## Protein levels in human iPSCs, the foreskin fibroblasts they came from, and derived embryoid bodies (1 to 268 of 4025)

Human foreskin fibroblasts were reprogrammed into the induced pluripotent stem cell line hi12 with a non-integrating plasmid. The hi12 cells were then differentiated into embryoid bodies by an undirected method, which gives a mixture of early lineages. Whole-cell proteomes of the three cell types were compared. The iPSCs were grown on laminin in a defined stem-cell medium, and the fibroblasts in serum-containing medium.

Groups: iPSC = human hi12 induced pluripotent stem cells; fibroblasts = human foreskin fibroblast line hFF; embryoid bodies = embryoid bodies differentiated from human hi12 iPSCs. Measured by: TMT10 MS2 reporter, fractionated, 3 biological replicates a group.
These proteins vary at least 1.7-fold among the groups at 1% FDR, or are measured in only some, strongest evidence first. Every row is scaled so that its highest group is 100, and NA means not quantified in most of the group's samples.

| gene | accession | description | iPSC | fibroblasts | embryoid bodies |
| --- | --- | --- | --- | --- | --- |
| SOX3 | P41225 | Transcription factor SOX-3 | 61 | <1 | 100 |
| MT1H/MT1HL1 | P80294 | Metallothionein-1H | 100 | 2 | 6 |
| GREM1 | O60565 | Gremlin-1 | 3 | 100 | 4 |
| COL1A1 | P02452 | Collagen alpha-1(I) chain | 5 | 100 | 9 |
| CD44 | P16070 | CD44 antigen | 6 | 100 | 5 |
| SERPINB2 | P05120 | Plasminogen activator inhibitor 2 | 6 | 100 | 5 |
| CAV1 | Q03135 | Caveolin-1 | 7 | 100 | 4 |
| MVP | Q14764 | Major vault protein | 5 | 100 | 5 |
| FN1 | P02751 | Fibronectin | 5 | 100 | 5 |
| EPCAM | P16422 | Epithelial cell adhesion molecule | 100 | 5 | 17 |
| GDF15 | Q99988 | Growth/differentiation factor 15 | 6 | 100 | 4 |
| P4HA2 | O15460 | Prolyl 4-hydroxylase subunit alpha-2 | 5 | 100 | 8 |
| PKP2 | Q99959 | Plakophilin-2 | 100 | 5 | 79 |
| THSD4 | Q6ZMP0 | Thrombospondin type-1 domain-containing protein 4 | 7 | 100 | 5 |
| TNC | P24821 | Tenascin | 6 | 100 | 5 |
| CHRM2 | P08172 | Muscarinic acetylcholine receptor M2 | 1 | 100 | 3 |
| GPM6B | B7Z613 | Glycoprotein M6B | 100 | 4 | 47 |
| EHD2 | Q9NZN4 | EH domain-containing protein 2 | 4 | 100 | 4 |
| RCN3 | Q96D15 | Reticulocalbin-3 | 7 | 100 | 4 |
| DNMT3B | Q9UBC3 | DNA (cytosine-5)-methyltransferase 3B | 100 | 6 | 18 |
| PKP3 | Q9Y446 | Plakophilin-3 | 100 | 3 | 24 |
| THBS1 | P07996 | Thrombospondin-1 | 6 | 100 | 6 |
| CHCHD2/CHCHD2P9 | Q9Y6H1 | Coiled-coil-helix-coiled-coil-helix domain-containing protein 2 | 6 | 100 | 6 |
| MBNL2 | Q5VZF2 | Muscleblind-like protein 2 | 5 | 100 | 30 |
| L1TD1 | Q5T7N2 | LINE-1 type transposase domain-containing protein 1 | 100 | 6 | 20 |
| IFI16 | Q16666 | Gamma-interferon-inducible protein 16 | 5 | 100 | 8 |
| ANOS1 | P23352 | Anosmin-1 | 100 | 5 | 17 |
| CRABP1 | P29762 | Cellular retinoic acid-binding protein 1 | 36 | 7 | 100 |
| ALDH1L2 | Q3SY69 | Mitochondrial 10-formyltetrahydrofolate dehydrogenase | 6 | 100 | 5 |
| S100A4 | P26447 | Protein S100-A4 | 7 | 100 | 8 |
| COL1A2 | P08123 | Collagen alpha-2(I) chain | 7 | 100 | 11 |
| FABP7 | O15540 | Fatty acid-binding protein, brain | 21 | 3 | 100 |
| ANPEP | P15144 | Aminopeptidase N | 6 | 100 | 6 |
| GPNMB | Q14956 | Transmembrane glycoprotein NMB | 5 | 100 | 5 |
| COL6A3 | P12111 | Collagen alpha-3(VI) chain | 6 | 100 | 7 |
| ALDH1A1 | P00352 | Aldehyde dehydrogenase 1A1 | 7 | 100 | 19 |
| CAVIN1 | Q6NZI2 | Caveolae-associated protein 1 | 6 | 100 | 4 |
| TGFBI | Q15582 | Transforming growth factor-beta-induced protein ig-h3 | 5 | 100 | 5 |
| MYOF | Q9NZM1 | Myoferlin | 7 | 100 | 7 |
| PRTG | Q2VWP7 | Protogenin | 3 | 2 | 100 |
| CDH1 | P12830 | Cadherin-1 | 100 | 7 | 25 |
| FBN1 | P35555 | Fibrillin-1 | 7 | 100 | 13 |
| SFXN3 | Q9BWM7 | Sideroflexin-3 | 3 | 100 | 6 |
| IGFBP7 | Q16270 | Insulin-like growth factor-binding protein 7 | 6 | 100 | 21 |
| SCIN | Q9Y6U3 | Scinderin | 9 | 100 | 6 |
| VSNL1 | P62760 | Visinin-like protein 1 | 100 | 7 | 29 |
| CDKN1A | P38936 | Cyclin-dependent kinase inhibitor 1 | 2 | 100 | 15 |
| SLC16A3 | O15427 | Monocarboxylate transporter 4 | 4 | 100 | 6 |
| ENG | P17813 | Endoglin | 5 | 100 | 5 |
| AHNAK | Q09666 | Neuroblast differentiation-associated protein AHNAK | 6 | 100 | 13 |
| IGFBP5 | P24593 | Insulin-like growth factor-binding protein 5 | 7 | 100 | 8 |
| IGFBP3 | P17936 | Insulin-like growth factor-binding protein 3 | 4 | 100 | 9 |
| CD59 | P13987 | CD59 glycoprotein | 8 | 100 | 8 |
| COPZ2 | Q9P299 | Coatomer subunit zeta-2 | 8 | 100 | 7 |
| SOAT1 | P35610 | Sterol O-acyltransferase 1 | 7 | 100 | 49 |
| ZNF33B/ZNF33A | Q06732 | Zinc finger protein 33B | 100 | 5 | 22 |
| HLA-B | P01889 | HLA class I histocompatibility antigen, B alpha chain | 9 | 100 | 6 |
| CRMP1 | Q14194 | Dihydropyrimidinase-related protein 1 | 66 | 6 | 100 |
| PCYT1B | Q9Y5K3 | Choline-phosphate cytidylyltransferase B | 100 | 8 | 72 |
| LGALS1 | P09382 | Galectin-1 | 7 | 100 | 8 |
| LMO7 | Q8WWI1 | LIM domain only protein 7 | 11 | 100 | 7 |
| TMEM119 | Q4V9L6 | Transmembrane protein 119 | 4 | 100 | 3 |
| CEMIP | Q8WUJ3 | Cell migration-inducing and hyaluronan-binding protein | 9 | 100 | 8 |
| SOX2 | P48431 | Transcription factor SOX-2 | 100 | 9 | 68 |
| STXBP5 | Q5T5C0 | Syntaxin-binding protein 5 | 14 | 100 | 5 |
| DPP4 | P27487 | Dipeptidyl peptidase 4 | 9 | 100 | 8 |
| LGALS3 | P17931 | Galectin-3 | 8 | 100 | 8 |
| LRRN1 | Q6UXK5 | Leucine-rich repeat neuronal protein 1 | 100 | 5 | 51 |
| LMNA | P02545 | Prelamin-A/C | 9 | 100 | 11 |
| RAP1GAP2 | Q684P5 | Rap1 GTPase-activating protein 2 | 100 | 7 | 23 |
| ANXA4 | P09525 | Annexin A4 | 9 | 100 | 9 |
| HOOK1 | Q9UJC3 | Protein Hook homolog 1 | 100 | 9 | 41 |
| COL6A2 | P12110 | Collagen alpha-2(VI) chain | 9 | 100 | 13 |
| NMI | Q13287 | N-myc-interactor | 14 | 100 | 8 |
| DPPA4 | Q7L190 | Developmental pluripotency-associated protein 4 | 100 | 8 | 26 |
| CENPV | Q7Z7K6 | Centromere protein V | 46 | 7 | 100 |
| CAPN2 | P17655 | Calpain-2 catalytic subunit | 9 | 100 | 18 |
| N4BP3 | O15049 | NEDD4-binding protein 3 | 100 | 7 | 59 |
| GBP1 | P32455 | Guanylate-binding protein 1 | 7 | 100 | 7 |
| ZNF483 | Q8TF39 | Zinc finger protein 483 | 100 | 8 | 26 |
| SQOR | Q9Y6N5 | Sulfide:quinone oxidoreductase, mitochondrial | 7 | 100 | 6 |
| ESRP1 | Q6NXG1 | Epithelial splicing regulatory protein 1 | 100 | 8 | 18 |
| PRDM14 | Q9GZV8 | PR domain zinc finger protein 14 | 100 | 5 | 14 |
| MAP1A | P78559 | Microtubule-associated protein 1A | 9 | 100 | 16 |
| PCOLCE | Q15113 | Procollagen C-endopeptidase enhancer 1 | 9 | 100 | 10 |
| NQO1 | P15559 | NAD(P)H dehydrogenase [quinone] 1 | 22 | 100 | 10 |
| NFIA | Q12857 | Nuclear factor 1 A-type | 4 | 100 | 6 |
| CTSB | P07858 | Cathepsin B | 7 | 100 | 13 |
| DCLK2 | Q8N568 | Serine/threonine-protein kinase DCLK2 | 5 | 100 | 47 |
| COMP | P49747 | Cartilage oligomeric matrix protein | 5 | 100 | 8 |
| SLC7A3 | Q8WY07 | Cationic amino acid transporter 3 | 100 | <1 | 17 |
| CD248 | Q9HCU0 | Endosialin | 8 | 100 | 8 |
| NRP1 | O14786 | Neuropilin-1 | 5 | 100 | 8 |
| NT5E | P21589 | 5'-nucleotidase | 9 | 100 | 8 |
| CLDN6 | P56747 | Claudin-6 | 100 | 7 | 40 |
| POSTN | Q15063 | Periostin | 9 | 100 | 10 |
| ITGB3 | P05106 | Integrin beta-3 | 10 | 100 | 7 |
| VIM | P08670 | Vimentin | 10 | 100 | 20 |
| CLU | P10909 | Clusterin | 34 | 10 | 100 |
| PTGS1 | P23219 | Prostaglandin G/H synthase 1 | 3 | 100 | 2 |
| WNT5A | P41221 | Protein Wnt-5a | 8 | 100 | 10 |
| GAP43 | P17677 | Neuromodulin | 58 | 9 | 100 |
| ALPL | P05186 | Alkaline phosphatase, tissue-nonspecific isozyme | 91 | 10 | 100 |
| SERPINB8 | P50452 | Serpin B8 | 8 | 100 | 11 |
| KRT8 | P05787 | Keratin, type II cytoskeletal 8 | 38 | 9 | 100 |
| LPXN | O60711 | Leupaxin | 7 | 100 | 7 |
| ARID3B | Q8IVW6 | AT-rich interactive domain-containing protein 3B | 100 | 9 | 72 |
| TFPI | P10646 | Tissue factor pathway inhibitor | 5 | 100 | 83 |
| F11R | Q9Y624 | Junctional adhesion molecule A | 100 | 8 | 46 |
| OPTN | Q96CV9 | Optineurin | 11 | 100 | 17 |
| CKMT1A | P12532 | Creatine kinase U-type, mitochondrial | 100 | 7 | 42 |
| CDC7 | O00311 | Cell division cycle 7-related protein kinase | 100 | 11 | 90 |
| LRAT | O95237 | Lecithin retinol acyltransferase | 100 | 6 | 19 |
| MME | P08473 | Neprilysin | 14 | 100 | 11 |
| AHNAK2 | Q8IVF2 | Protein AHNAK2 | 7 | 100 | 6 |
| SP100 | P23497 | Nuclear autoantigen Sp-100 | 6 | 100 | 5 |
| FKBP9 | O95302 | Peptidyl-prolyl cis-trans isomerase FKBP9 | 6 | 100 | 11 |
| PDGFRB | P09619 | Platelet-derived growth factor receptor beta | 10 | 100 | 11 |
| SH3KBP1 | Q96B97 | SH3 domain-containing kinase-binding protein 1 | 8 | 100 | 21 |
| MBNL1 | Q9NR56 | Muscleblind-like protein 1 | 7 | 100 | 10 |
| VIL1 | P09327 | Villin-1 | 100 | 8 | 48 |
| CSPG4 | Q6UVK1 | Chondroitin sulfate proteoglycan 4 | 12 | 100 | 11 |
| TAP1 | Q03518 | Antigen peptide transporter 1 | 21 | 100 | 7 |
| CCDC80 | Q76M96 | Coiled-coil domain-containing protein 80 | 9 | 100 | 8 |
| MASP1 | P48740 | Mannan-binding lectin serine protease 1 | 7 | 100 | 8 |
| SGCD | Q92629 | Delta-sarcoglycan | 5 | 100 | 6 |
| PSG5 | Q15238 | Pregnancy-specific beta-1-glycoprotein 5 | 9 | 100 | 10 |
| GBP2 | P32456 | Guanylate-binding protein 2 | 10 | 100 | 8 |
| CD109 | Q6YHK3 | CD109 antigen | 12 | 100 | 11 |
| GREB1L | Q9C091 | GREB1-like protein | 7 | 14 | 100 |
| HTRA1 | Q92743 | Serine protease HTRA1 | 8 | 100 | 6 |
| PAX3 | P23760 | Paired box protein Pax-3 | 4 | 10 | 100 |
| CA2 | P00918 | Carbonic anhydrase 2 | 28 | 10 | 100 |
| SPP1 | P10451 | Osteopontin | 81 | 7 | 100 |
| CCN1 | O00622 | CCN family member 1 | 16 | 100 | 11 |
| KIF5C | O60282 | Kinesin heavy chain isoform 5C | 66 | 11 | 100 |
| TGM2 | P21980 | Protein-glutamine gamma-glutamyltransferase 2 | 10 | 100 | 37 |
| NLRP2 | Q9NX02 | NACHT, LRR and PYD domains-containing protein 2 | 100 | 10 | 42 |
| IFIT3 | O14879 | Interferon-induced protein with tetratricopeptide repeats 3 | 10 | 100 | 8 |
| CTHRC1 | Q96CG8 | Collagen triple helix repeat-containing protein 1 | 6 | 100 | 10 |
| CAMK2D | Q13557 | Calcium/calmodulin-dependent protein kinase type II subunit delta | 11 | 100 | 29 |
| LAD1 | O00515 | Ladinin-1 | 100 | 7 | 14 |
| LRRC15 | Q8TF66 | Leucine-rich repeat-containing protein 15 | 9 | 100 | 8 |
| LUM | P51884 | Lumican | 8 | 100 | 11 |
| SPINT1 | O43278 | Kunitz-type protease inhibitor 1 | 100 | 11 | 20 |
| MLPH | Q9BV36 | Melanophilin | 29 | 100 | 7 |
| TBC1D2 | Q9BYX2 | TBC1 domain family member 2A | 15 | 100 | 9 |
| MGLL | Q99685 | Monoglyceride lipase | 8 | 100 | 7 |
| SIRPA | P78324 | Tyrosine-protein phosphatase non-receptor type substrate 1 | 8 | 100 | 16 |
| CXADR | P78310 | Coxsackievirus and adenovirus receptor | 80 | 11 | 100 |
| RBP1 | P09455 | Retinol-binding protein 1 | 39 | 11 | 100 |
| AASS | Q9UDR5 | Alpha-aminoadipic semialdehyde synthase, mitochondrial | 100 | 11 | 28 |
| SERPINB9 | P50453 | Serpin B9 | 50 | 11 | 100 |
| MBP | P02686 | Myelin basic protein | 100 | 15 | 7 |
| DSG2 | Q14126 | Desmoglein-2 | 100 | 12 | 29 |
| CD63 | P08962 | CD63 antigen | 10 | 100 | 8 |
| ATP1A2 | P50993 | Sodium/potassium-transporting ATPase subunit alpha-2 | 39 | 9 | 100 |
| PLEC | Q15149 | Plectin | 12 | 100 | 12 |
| PCDH1 | Q08174 | Protocadherin-1 | 100 | 9 | 20 |
| NCAM1 | P13591 | Neural cell adhesion molecule 1 | 21 | 12 | 100 |
| HMGN5 | P82970 | High mobility group nucleosome-binding domain-containing protein 5 | 100 | 9 | 44 |
| KRT18 | P05783 | Keratin, type I cytoskeletal 18 | 34 | 12 | 100 |
| MT1G | P13640 | Metallothionein-1G | 55 | 100 | 8 |
| ATP2B4 | P23634 | Plasma membrane calcium-transporting ATPase 4 | 12 | 100 | 16 |
| LMOD1 | P29536 | Leiomodin-1 | 9 | 100 | 12 |
| SH3GL3 | Q99963 | Endophilin-A3 | 100 | 7 | 43 |
| VAMP8 | Q9BV40 | Vesicle-associated membrane protein 8 | 100 | 8 | 96 |
| NIBAN2 | Q96TA1 | Protein Niban 2 | 13 | 100 | 12 |
| NEXN | Q0ZGT2 | Nexilin | 12 | 100 | 17 |
| FBLN2 | P98095 | Fibulin-2 | 9 | 100 | 8 |
| RILPL1 | Q5EBL4 | RILP-like protein 1 | 12 | 100 | 30 |
| APBB1IP | Q7Z5R6 | Amyloid beta A4 precursor protein-binding family B member 1-interacting protein | 13 | 100 | 11 |
| SDSL | Q96GA7 | Serine dehydratase-like | 6 | 100 | 33 |
| LTBP2 | Q14767 | Latent-transforming growth factor beta-binding protein 2 | 8 | 100 | 8 |
| AKR1C1/AKR1C4 | Q04828 | Aldo-keto reductase family 1 member C1 | 10 | 100 | 8 |
| ITGA3 | P26006 | Integrin alpha-3 | 10 | 100 | 8 |
| HSPG2 | P98160 | Basement membrane-specific heparan sulfate proteoglycan core protein | 13 | 100 | 13 |
| TXNIP | Q9H3M7 | Thioredoxin-interacting protein | 6 | 100 | 9 |
| FBXO2 | Q9UK22 | F-box only protein 2 | 100 | 9 | 48 |
| ETHE1 | O95571 | Persulfide dioxygenase ETHE1, mitochondrial | 12 | 100 | 16 |
| VANGL2 | Q9ULK5 | Vang-like protein 2 | 70 | 5 | 100 |
| CDH3 | P22223 | Cadherin-3 | 100 | 7 | 18 |
| ZSCAN10 | Q96SZ4 | Zinc finger and SCAN domain-containing protein 10 | 100 | 9 | 22 |
| LOX | P28300 | Protein-lysine 6-oxidase | 9 | 100 | 12 |
| CASP1 | P29466 | Caspase-1 | 8 | 100 | 3 |
| SLC1A4 | P43007 | Neutral amino acid transporter A | 7 | 100 | 8 |
| MSRB3 | Q8IXL7 | Methionine-R-sulfoxide reductase B3 | 10 | 100 | 28 |
| DPP7 | Q9UHL4 | Dipeptidyl peptidase 2 | 11 | 100 | 15 |
| PDE1C | Q14123 | Dual specificity calcium/calmodulin-dependent 3',5'-cyclic nucleotide phosphodiesterase 1C | 6 | 100 | 7 |
| CRIM1 | Q9NZV1 | Cysteine-rich motor neuron 1 protein | 10 | 100 | 11 |
| PIMREG | Q9BSJ6 | Protein PIMREG | 100 | 10 | 84 |
| TGFB1I1 | O43294 | Transforming growth factor beta-1-induced transcript 1 protein | 11 | 100 | 15 |
| COL12A1 | Q99715 | Collagen alpha-1(XII) chain | 9 | 100 | 9 |
| COL6A1 | P12109 | Collagen alpha-1(VI) chain | 13 | 100 | 14 |
| TNS1 | Q9HBL0 | Tensin-1 | 7 | 100 | 11 |
| POU5F1/POU5F1B | Q01860 | POU domain, class 5, transcription factor 1 | 100 | 9 | 26 |
| RNH1 | P13489 | Ribonuclease inhibitor | 12 | 100 | 14 |
| MACROH2A2 | Q9P0M6 | Core histone macro-H2A.2 | 10 | 16 | 100 |
| EGFR | P00533 | Epidermal growth factor receptor | 16 | 100 | 13 |
| ITPR3 | Q14573 | Inositol 1,4,5-trisphosphate-gated calcium channel ITPR3 | 42 | 100 | 13 |
| CDC42EP5 | Q6NZY7 | Cdc42 effector protein 5 | 8 | 100 | 12 |
| LNPK | Q9C0E8 | Endoplasmic reticulum junction formation protein lunapark | 12 | 100 | 19 |
| CNMD | O75829 | Leukocyte cell-derived chemotaxin 1 | 100 | 11 | 27 |
| LCP1 | P13796 | Plastin-2 | 100 | 12 | 10 |
| MOXD1 | Q6UVY6 | DBH-like monooxygenase protein 1 | 8 | 100 | 9 |
| S100A11 | P31949 | Protein S100-A11 | 11 | 100 | 13 |
| SPINT2 | O43291 | Kunitz-type protease inhibitor 2 | 100 | 11 | 37 |
| CAST | A0A0C4DGB5 | Calpastatin | 10 | 100 | 17 |
| NDRG1 | Q92597 | Protein NDRG1 | 10 | 100 | 18 |
| MXRA5 | Q9NR99 | Matrix-remodeling-associated protein 5 | 11 | 100 | 12 |
| PTGES | O14684 | Prostaglandin E synthase | 13 | 100 | 9 |
| FBN2 | P35556 | Fibrillin-2 | 8 | 100 | 41 |
| WLS | Q5T9L3 | Protein wntless homolog | 8 | 18 | 100 |
| CKB | P12277 | Creatine kinase B-type | 47 | 13 | 100 |
| HSPB1 | P04792 | Heat shock protein beta-1 | 6 | 100 | 7 |
| RRAS | P10301 | Ras-related protein R-Ras | 11 | 100 | 9 |
| KLRG2 | A4D1S0 | Killer cell lectin-like receptor subfamily G member 2 | 100 | 7 | 34 |
| EFEMP1 | Q12805 | EGF-containing fibulin-like extracellular matrix protein 1 | 7 | 100 | 5 |
| DSC2 | Q02487 | Desmocollin-2 | 100 | 13 | 78 |
| ASPH | Q12797 | Aspartyl/asparaginyl beta-hydroxylase | 14 | 100 | 17 |
| CRABP2 | P29373 | Cellular retinoic acid-binding protein 2 | 14 | 15 | 100 |
| BST2 | Q10589 | Bone marrow stromal antigen 2 | 58 | 6 | 100 |
| NR3C1 | P04150 | Glucocorticoid receptor | 12 | 100 | 9 |
| GLDC | P23378 | Glycine dehydrogenase (decarboxylating), mitochondrial | 100 | 12 | 65 |
| PLEKHA7 | Q6IQ23 | Pleckstrin homology domain-containing family A member 7 | 76 | 12 | 100 |
| CD151 | P48509 | CD151 antigen | 11 | 100 | 14 |
| ESRP2 | Q9H6T0 | Epithelial splicing regulatory protein 2 | 100 | 12 | 22 |
| CD74 | P04233 | HLA class II histocompatibility antigen gamma chain | 100 | 9 | 42 |
| CASP4 | P49662 | Caspase-4 | 17 | 100 | 13 |
| COL5A1 | P20908 | Collagen alpha-1(V) chain | 11 | 100 | 33 |
| VASN | Q6EMK4 | Vasorin | 8 | 100 | 12 |
| UBA7 | P41226 | Ubiquitin-like modifier-activating enzyme 7 | 12 | 100 | 13 |
| ADIRF | Q15847 | Adipogenesis regulatory factor | 4 | 100 | 3 |
| CGNL1 | Q0VF96 | Cingulin-like protein 1 | 100 | 14 | 42 |
| CECR2 | Q9BXF3 | Chromatin remodeling regulator CECR2 | 100 | 13 | 81 |
| ATP1A3 | P13637 | Sodium/potassium-transporting ATPase subunit alpha-3 | 100 | 4 | 23 |
| MT1X | P80297 | Metallothionein-1X | 100 | 6 | 5 |
| ORM2/ORM1 | P19652 | Alpha-1-acid glycoprotein 2 | 100 | 7 | 5 |
| FAS | P25445 | Tumor necrosis factor receptor superfamily member 6 | 12 | 100 | 18 |
| LOXL2 | Q9Y4K0 | Lysyl oxidase homolog 2 | 11 | 100 | 16 |
| LSR | Q86X29 | Lipolysis-stimulated lipoprotein receptor | 100 | 10 | 55 |
| CXCL12 | P48061 | Stromal cell-derived factor 1 | 19 | 100 | 11 |
| PRKCA | P17252 | Protein kinase C alpha type | 10 | 100 | 16 |
| TRIM71 | Q2Q1W2 | E3 ubiquitin-protein ligase TRIM71 | 100 | 14 | 73 |
| GNA14 | O95837 | Guanine nucleotide-binding protein subunit alpha-14 | 100 | 1 | 22 |
| TAP2 | Q03519 | Antigen peptide transporter 2 | 23 | 100 | 11 |
| PALD1 | Q9ULE6 | Paladin | 100 | 10 | 39 |
| RFTN1 | Q14699 | Raftlin | 9 | 100 | 12 |
| NEFM | P07197 | Neurofilament medium polypeptide | 39 | 14 | 100 |
| CRIPTO3/CRIPTO | P51864 | Protein CRIPTO3 | 100 | NA | 9 |
| OCC1 | Q8TAD7 | Overexpressed in colon carcinoma 1 protein | 8 | 100 | 8 |
| MXRA8 | Q9BRK3 | Matrix remodeling-associated protein 8 | 10 | 100 | 14 |
| LMCD1 | Q9NZU5 | LIM and cysteine-rich domains protein 1 | 15 | 100 | 15 |
| MGARP | Q8TDB4 | Protein MGARP | 10 | 100 | 14 |
| FAP | Q12884 | Prolyl endopeptidase FAP | 12 | 100 | 11 |
| MRC2 | Q9UBG0 | C-type mannose receptor 2 | 10 | 100 | 23 |
| TPRG1L | Q5T0D9 | Tumor protein p63-regulated gene 1-like protein | 6 | 100 | 5 |
| FST | P19883 | Follistatin | 11 | 100 | 95 |
| CTTNBP2 | Q8WZ74 | Cortactin-binding protein 2 | 100 | 10 | 74 |
| LIN28A | Q9H9Z2 | Protein lin-28 homolog A | 100 | 12 | 74 |
| ADAMTS1 | Q9UHI8 | A disintegrin and metalloproteinase with thrombospondin motifs 1 | 14 | 100 | 9 |
| PRKG1 | Q13976 | cGMP-dependent protein kinase 1 | 10 | 100 | 16 |
| PTPRZ1 | P23471 | Receptor-type tyrosine-protein phosphatase zeta | 100 | 13 | 52 |
| LAMA4 | Q16363 | Laminin subunit alpha-4 | 7 | 100 | 6 |
| MAP2K6 | P52564 | Dual specificity mitogen-activated protein kinase kinase 6 | 78 | 13 | 100 |
| SMPDL3B | Q92485 | Acid sphingomyelinase-like phosphodiesterase 3b | 100 | 7 | 20 |
| LIX1L | Q8IVB5 | LIX1-like protein | 9 | 100 | 32 |
| NUP210 | Q8TEM1 | Nuclear pore membrane glycoprotein 210 | 97 | 14 | 100 |

The fibroblasts carry the expected extracellular matrix and mesenchymal signature, including collagen I chains, fibronectin, tenascin, thrombospondin-1, caveolin-1 and CD44. DNMT3B, L1TD1 and EPCAM peak in the iPSCs. In the embryoid bodies SOX3 and CRABP1 are highest, which hints at early neuroectodermal cells within the mixed population.